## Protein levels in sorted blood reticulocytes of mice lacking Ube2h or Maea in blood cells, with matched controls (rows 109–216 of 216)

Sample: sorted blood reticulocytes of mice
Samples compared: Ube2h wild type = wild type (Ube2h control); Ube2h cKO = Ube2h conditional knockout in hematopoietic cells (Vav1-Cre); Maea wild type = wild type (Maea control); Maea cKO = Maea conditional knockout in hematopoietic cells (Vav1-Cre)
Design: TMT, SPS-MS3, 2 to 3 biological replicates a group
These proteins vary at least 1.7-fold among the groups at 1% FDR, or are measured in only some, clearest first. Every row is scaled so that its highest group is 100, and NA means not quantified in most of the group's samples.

Septin-9 (Septin9) | Ube2h wild type = 54, Ube2h cKO = 100, Maea wild type = 47, Maea cKO = 93
Centrosomal protein of 85 kDa (Cep85) | Ube2h wild type = 48, Ube2h cKO = 88, Maea wild type = 44, Maea cKO = 100
Synaptic functional regulator FMR1 (Fmr1) | Ube2h wild type = 54, Ube2h cKO = 96, Maea wild type = 57, Maea cKO = 100
Receptor-interacting serine/threonine-protein kinase 1 (Ripk1) | Ube2h wild type = 56, Ube2h cKO = 78, Maea wild type = 55, Maea cKO = 100
WASH complex subunit 2 (Washc2) | Ube2h wild type = 48, Ube2h cKO = 86, Maea wild type = 51, Maea cKO = 100
Sulfide:quinone oxidoreductase, mitochondrial (Sqor) | Ube2h wild type = 100, Ube2h cKO = 65, Maea wild type = 88, Maea cKO = 38
Phosphatidylinositol-3,5-bisphosphate 3-phosphatase MTMR3 (Mtmr3) | Ube2h wild type = 54, Ube2h cKO = 93, Maea wild type = 57, Maea cKO = 100
GRB10-interacting GYF protein 2 (Gigyf2) | Ube2h wild type = 59, Ube2h cKO = 100, Maea wild type = 53, Maea cKO = 99
DnaJ homolog subfamily A member 1 (Dnaja1) | Ube2h wild type = 66, Ube2h cKO = 98, Maea wild type = 49, Maea cKO = 100
LIM domain-containing protein 1 (Limd1) | Ube2h wild type = 59, Ube2h cKO = 90, Maea wild type = 52, Maea cKO = 100
Protein numb homolog (Numb) | Ube2h wild type = 49, Ube2h cKO = 85, Maea wild type = 51, Maea cKO = 100
Inositol-3-phosphate synthase 1 (Isyna1) | Ube2h wild type = 56, Ube2h cKO = 93, Maea wild type = 54, Maea cKO = 100
Gamma-taxilin (Txlng) | Ube2h wild type = 50, Ube2h cKO = 92, Maea wild type = 52, Maea cKO = 100
ATP-dependent RNA helicase DHX58 (Dhx58) | Ube2h wild type = 74, Ube2h cKO = 33, Maea wild type = 100, Maea cKO = 57
ATP-binding cassette sub-family F member 2 (Abcf2) | Ube2h wild type = 56, Ube2h cKO = 98, Maea wild type = 52, Maea cKO = 100
Intersectin-2 (Itsn2) | Ube2h wild type = 59, Ube2h cKO = 100, Maea wild type = 55, Maea cKO = 93
SRSF protein kinase 2 (Srpk2) | Ube2h wild type = 48, Ube2h cKO = 87, Maea wild type = 46, Maea cKO = 100
Amyloid beta A4 precursor protein-binding family B member 1-interacting protein (Apbb1ip) | Ube2h wild type = 52, Ube2h cKO = 98, Maea wild type = 55, Maea cKO = 100
Protein transport protein Sec23B (Sec23b) | Ube2h wild type = 58, Ube2h cKO = 88, Maea wild type = 55, Maea cKO = 100
Destrin (Dstn) | Ube2h wild type = 35, Ube2h cKO = 59, Maea wild type = 39, Maea cKO = 100
Arf-GAP domain and FG repeat-containing protein 1 (Agfg1) | Ube2h wild type = 62, Ube2h cKO = 100, Maea wild type = 53, Maea cKO = 92
Metal regulatory transcription factor 1 (Mtf1) | Ube2h wild type = 46, Ube2h cKO = 88, Maea wild type = 43, Maea cKO = 100
Procathepsin L (Ctsl) | Ube2h wild type = 100, Ube2h cKO = 55, Maea wild type = 85, Maea cKO = 43
DNA (cytosine-5)-methyltransferase 1 (Dnmt1) | Ube2h wild type = 50, Ube2h cKO = 100, Maea wild type = 41, Maea cKO = 91
E3 ubiquitin-protein ligase RNF213 (Rnf213) | Ube2h wild type = 70, Ube2h cKO = 48, Maea wild type = 100, Maea cKO = 67
Protein NEDD1 (Nedd1) | Ube2h wild type = 59, Ube2h cKO = 89, Maea wild type = 55, Maea cKO = 100
Ankyrin repeat domain-containing protein 17 (Ankrd17) | Ube2h wild type = 51, Ube2h cKO = 93, Maea wild type = 63, Maea cKO = 100
E3 ubiquitin-protein ligase DTX3L (Dtx3l) | Ube2h wild type = 72, Ube2h cKO = 41, Maea wild type = 100, Maea cKO = 82
Testis-expressed protein 2 (Tex2) | Ube2h wild type = 58, Ube2h cKO = 100, Maea wild type = 53, Maea cKO = 90
Polyadenylate-binding protein-interacting protein 2 (Paip2) | Ube2h wild type = 55, Ube2h cKO = 78, Maea wild type = 50, Maea cKO = 100
Arf-GAP with GTPase, ANK repeat and PH domain-containing protein 3 (Agap3) | Ube2h wild type = 50, Ube2h cKO = 100, Maea wild type = 55, Maea cKO = 94
Rho GTPase-activating protein 21 (Arhgap21) | Ube2h wild type = 49, Ube2h cKO = 100, Maea wild type = 49, Maea cKO = 86
Protein furry homolog (Fry) | Ube2h wild type = 60, Ube2h cKO = 100, Maea wild type = 51, Maea cKO = 96
Signal recognition particle receptor subunit alpha (Srpra) | Ube2h wild type = 55, Ube2h cKO = 100, Maea wild type = 47, Maea cKO = 100
SRSF protein kinase 1 (Srpk1) | Ube2h wild type = 51, Ube2h cKO = 95, Maea wild type = 51, Maea cKO = 100
ATP synthase F(1) complex catalytic subunit beta, mitochondrial (Atp5f1b) | Ube2h wild type = 72, Ube2h cKO = 100, Maea wild type = 60, Maea cKO = 51
RNA-binding protein Musashi homolog 2 (Msi2) | Ube2h wild type = 60, Ube2h cKO = 100, Maea wild type = 55, Maea cKO = 86
Carbonic anhydrase 1 (Ca1) | Ube2h wild type = 67, Ube2h cKO = 43, Maea wild type = 100, Maea cKO = 51
UDP-N-acetylhexosamine pyrophosphorylase (Uap1) | Ube2h wild type = 56, Ube2h cKO = 97, Maea wild type = 57, Maea cKO = 100
Alpha-ketoglutarate dehydrogenase component 4 (Kgd4) | Ube2h wild type = 64, Ube2h cKO = 100, Maea wild type = 56, Maea cKO = 46
Melanoma inhibitory activity protein 2 (Mia2) | Ube2h wild type = 57, Ube2h cKO = 92, Maea wild type = 51, Maea cKO = 100
Cytochrome c oxidase assembly factor 3 homolog, mitochondrial (Coa3) | Ube2h wild type = 86, Ube2h cKO = 100, Maea wild type = 59, Maea cKO = 45
Zinc finger CCCH type-containing 7B (Zc3h7b) | Ube2h wild type = 55, Ube2h cKO = 74, Maea wild type = 58, Maea cKO = 100
Riboflavin kinase (Rfk) | Ube2h wild type = 60, Ube2h cKO = 86, Maea wild type = 55, Maea cKO = 100
Nucleophosmin (Npm1) | Ube2h wild type = 41, Ube2h cKO = 100, Maea wild type = 58, Maea cKO = 99
Acireductone dioxygenase (Adi1) | Ube2h wild type = 78, Ube2h cKO = 51, Maea wild type = 100, Maea cKO = 65
Tripartite motif-containing protein 10 (Trim10) | Ube2h wild type = 92, Ube2h cKO = 55, Maea wild type = 100, Maea cKO = 55
La-related protein 4 (Larp4) | Ube2h wild type = 58, Ube2h cKO = 92, Maea wild type = 53, Maea cKO = 100
Adenylate kinase 2, mitochondrial (Ak2) | Ube2h wild type = 60, Ube2h cKO = 100, Maea wild type = 53, Maea cKO = 56
E3 ubiquitin-protein ligase MYCBP2 (Mycbp2) | Ube2h wild type = 57, Ube2h cKO = 88, Maea wild type = 64, Maea cKO = 100
Ubiquitin-like protein ISG15 (Isg15) | Ube2h wild type = 97, Ube2h cKO = 52, Maea wild type = 100, Maea cKO = 73
Endoplasmic reticulum aminopeptidase 1 (Erap1) | Ube2h wild type = 54, Ube2h cKO = 71, Maea wild type = 59, Maea cKO = 100
Mitochondrial antiviral-signaling protein (Mavs) | Ube2h wild type = 73, Ube2h cKO = 100, Maea wild type = 58, Maea cKO = 56
Protein SEC13 homolog (Sec13) | Ube2h wild type = 63, Ube2h cKO = 91, Maea wild type = 57, Maea cKO = 100
Ppfia1 protein (Ppfia1) | Ube2h wild type = 60, Ube2h cKO = 100, Maea wild type = 55, Maea cKO = 88
UMP-CMP kinase 2, mitochondrial (Cmpk2) | Ube2h wild type = 82, Ube2h cKO = 53, Maea wild type = 100, Maea cKO = 68
Protein ecdysoneless homolog (Ecd) | Ube2h wild type = 100, Ube2h cKO = 52, Maea wild type = 88, Maea cKO = 44
NCK-interacting protein with SH3 domain (Nckipsd) | Ube2h wild type = 58, Ube2h cKO = 95, Maea wild type = 54, Maea cKO = 100
NADH dehydrogenase [ubiquinone] 1 beta subcomplex subunit 11, mitochondrial (Ndufb11) | Ube2h wild type = 76, Ube2h cKO = 100, Maea wild type = 61, Maea cKO = 50
CUGBP Elav-like family member 1 (Celf1) | Ube2h wild type = 57, Ube2h cKO = 84, Maea wild type = 64, Maea cKO = 100
Telomerase-binding protein EST1A (Smg6) | Ube2h wild type = 62, Ube2h cKO = 81, Maea wild type = 57, Maea cKO = 100
NADH dehydrogenase [ubiquinone] 1 alpha subcomplex subunit 13 (Ndufa13) | Ube2h wild type = 70, Ube2h cKO = 100, Maea wild type = 59, Maea cKO = 47
Cytochrome b-c1 complex subunit Rieske, mitochondrial (Uqcrfs1) | Ube2h wild type = 71, Ube2h cKO = 100, Maea wild type = 64, Maea cKO = 50
CMP-N-acetylneuraminic acid synthase (Cmas) | Ube2h wild type = 100, Ube2h cKO = 51, Maea wild type = 97, Maea cKO = 47
Lysosomal Pro-X carboxypeptidase (Prcp) | Ube2h wild type = 100, Ube2h cKO = 66, Maea wild type = 97, Maea cKO = 55
ATP synthase F(1) complex subunit gamma, mitochondrial (Atp5f1c) | Ube2h wild type = 65, Ube2h cKO = 100, Maea wild type = 62, Maea cKO = 54
LYR motif-containing protein 4 (Lyrm4) | Ube2h wild type = 79, Ube2h cKO = 100, Maea wild type = 55, Maea cKO = 49
PDZ and LIM domain protein 5 (Pdlim5) | Ube2h wild type = 56, Ube2h cKO = 100, Maea wild type = 60, Maea cKO = 90
Arf-GAP with coiled-coil, ANK repeat and PH domain-containing protein 2 (Acap2) | Ube2h wild type = 49, Ube2h cKO = 52, Maea wild type = 60, Maea cKO = 100
Prohibitin-2 (Phb2) | Ube2h wild type = 71, Ube2h cKO = 100, Maea wild type = 61, Maea cKO = 54
Rho GTPase-activating protein 45 (Arhgap45) | Ube2h wild type = 54, Ube2h cKO = 88, Maea wild type = 61, Maea cKO = 100
Eukaryotic translation initiation factor 4E type 2 (Eif4e2) | Ube2h wild type = 62, Ube2h cKO = 100, Maea wild type = 50, Maea cKO = 81
Lambda-crystallin homolog (Cryl1) | Ube2h wild type = 88, Ube2h cKO = 61, Maea wild type = 100, Maea cKO = 53
WD repeat-containing protein 81 (Wdr81) | Ube2h wild type = 88, Ube2h cKO = 51, Maea wild type = 100, Maea cKO = 65
Protein mono-ADP-ribosyltransferase PARP14 (Parp14) | Ube2h wild type = 76, Ube2h cKO = 50, Maea wild type = 100, Maea cKO = 71
ATP synthase peripheral stalk subunit d, mitochondrial (Atp5pd) | Ube2h wild type = 70, Ube2h cKO = 100, Maea wild type = 68, Maea cKO = 55
Calcium homeostasis endoplasmic reticulum protein (Cherp) | Ube2h wild type = 59, Ube2h cKO = 83, Maea wild type = 57, Maea cKO = 100
CUGBP Elav-like family member 2 (Celf2) | Ube2h wild type = 52, Ube2h cKO = 73, Maea wild type = 63, Maea cKO = 100
WD repeat-containing protein 91 (Wdr91) | Ube2h wild type = 89, Ube2h cKO = 50, Maea wild type = 100, Maea cKO = 68
Spliceosome RNA helicase Ddx39b (Ddx39b) | Ube2h wild type = 55, Ube2h cKO = 100, Maea wild type = 58, Maea cKO = 89
Cytochrome c, somatic (Cycs) | Ube2h wild type = 73, Ube2h cKO = 100, Maea wild type = 60, Maea cKO = 53
Mitochondrial nicotinamide adenine dinucleotide transporter SLC25A51 (Slc25a51) | Ube2h wild type = 100, Ube2h cKO = 94, Maea wild type = 81, Maea cKO = 57
Ankyrin repeat and LEM domain-containing protein 1 (Ankle1) | Ube2h wild type = 88, Ube2h cKO = 55, Maea wild type = 100, Maea cKO = 52
MICOS complex subunit Mic27 (Apool) | Ube2h wild type = 66, Ube2h cKO = 100, Maea wild type = 56, Maea cKO = 59
Mitochondrial fission factor (Mff) | Ube2h wild type = 72, Ube2h cKO = 100, Maea wild type = 64, Maea cKO = 54
NADH dehydrogenase [ubiquinone] iron-sulfur protein 7, mitochondrial (Ndufs7) | Ube2h wild type = 76, Ube2h cKO = 100, Maea wild type = 68, Maea cKO = 56
Metaxin-2 (Mtx2) | Ube2h wild type = 74, Ube2h cKO = 100, Maea wild type = 67, Maea cKO = 53
Protein FAM107B (Fam107b) | Ube2h wild type = 100, Ube2h cKO = 57, Maea wild type = 95, Maea cKO = 60
cDNA sequence AK157302 (AK157302) | Ube2h wild type = 100, Ube2h cKO = 89, Maea wild type = 88, Maea cKO = 55
Serine hydroxymethyltransferase, mitochondrial (Shmt2) | Ube2h wild type = 66, Ube2h cKO = 100, Maea wild type = 53, Maea cKO = 57
MICOS complex subunit Mic19 (Chchd3) | Ube2h wild type = 77, Ube2h cKO = 100, Maea wild type = 70, Maea cKO = 58
DENN domain-containing protein 4C (Dennd4c) | Ube2h wild type = 56, Ube2h cKO = 100, Maea wild type = 73, Maea cKO = 86
Predicted gene 16286 (Gm16286) | Ube2h wild type = 80, Ube2h cKO = 100, Maea wild type = 57, Maea cKO = 100
Eukaryotic translation initiation factor 4 gamma 2 (Eif4g2) | Ube2h wild type = 65, Ube2h cKO = 100, Maea wild type = 57, Maea cKO = 87
Serrate RNA effector molecule homolog (Srrt) | Ube2h wild type = 59, Ube2h cKO = 74, Maea wild type = 55, Maea cKO = 100
Protein RCC2 (Rcc2) | Ube2h wild type = 61, Ube2h cKO = 79, Maea wild type = 58, Maea cKO = 100
Reticulocalbin-2 (Rcn2) | Ube2h wild type = 65, Ube2h cKO = 100, Maea wild type = 55, Maea cKO = 96
Iron-sulfur cluster assembly 2 homolog, mitochondrial (Isca2) | Ube2h wild type = 75, Ube2h cKO = 100, Maea wild type = 75, Maea cKO = 56
ADP/ATP translocase 1 (Slc25a4) | Ube2h wild type = 68, Ube2h cKO = 100, Maea wild type = 56, Maea cKO = 57
Interferon-induced helicase C domain-containing protein 1 (Ifih1) | Ube2h wild type = 82, Ube2h cKO = 54, Maea wild type = 100, Maea cKO = 83
Mitochondrial potassium channel ATP-binding subunit (Abcb8) | Ube2h wild type = 71, Ube2h cKO = 100, Maea wild type = 67, Maea cKO = 54
Sorting and assembly machinery component 50 homolog (Samm50) | Ube2h wild type = 75, Ube2h cKO = 100, Maea wild type = 69, Maea cKO = 56
Sesquipedalian-2 (Pheta2) | Ube2h wild type = 58, Ube2h cKO = 79, Maea wild type = 66, Maea cKO = 100
Kynurenine formamidase (Afmid) | Ube2h wild type = 89, Ube2h cKO = 59, Maea wild type = 100, Maea cKO = 57
CDGSH iron-sulfur domain-containing protein 1 (Cisd1) | Ube2h wild type = 79, Ube2h cKO = 100, Maea wild type = 64, Maea cKO = 57
Pyruvate dehydrogenase protein X component, mitochondrial (Pdhx) | Ube2h wild type = 80, Ube2h cKO = 100, Maea wild type = 74, Maea cKO = 57
GrpE protein homolog 1, mitochondrial (Grpel1) | Ube2h wild type = 90, Ube2h cKO = 100, Maea wild type = 74, Maea cKO = 56
Glycerol-3-phosphate dehydrogenase, mitochondrial (Gpd2) | Ube2h wild type = 63, Ube2h cKO = 100, Maea wild type = 58, Maea cKO = 65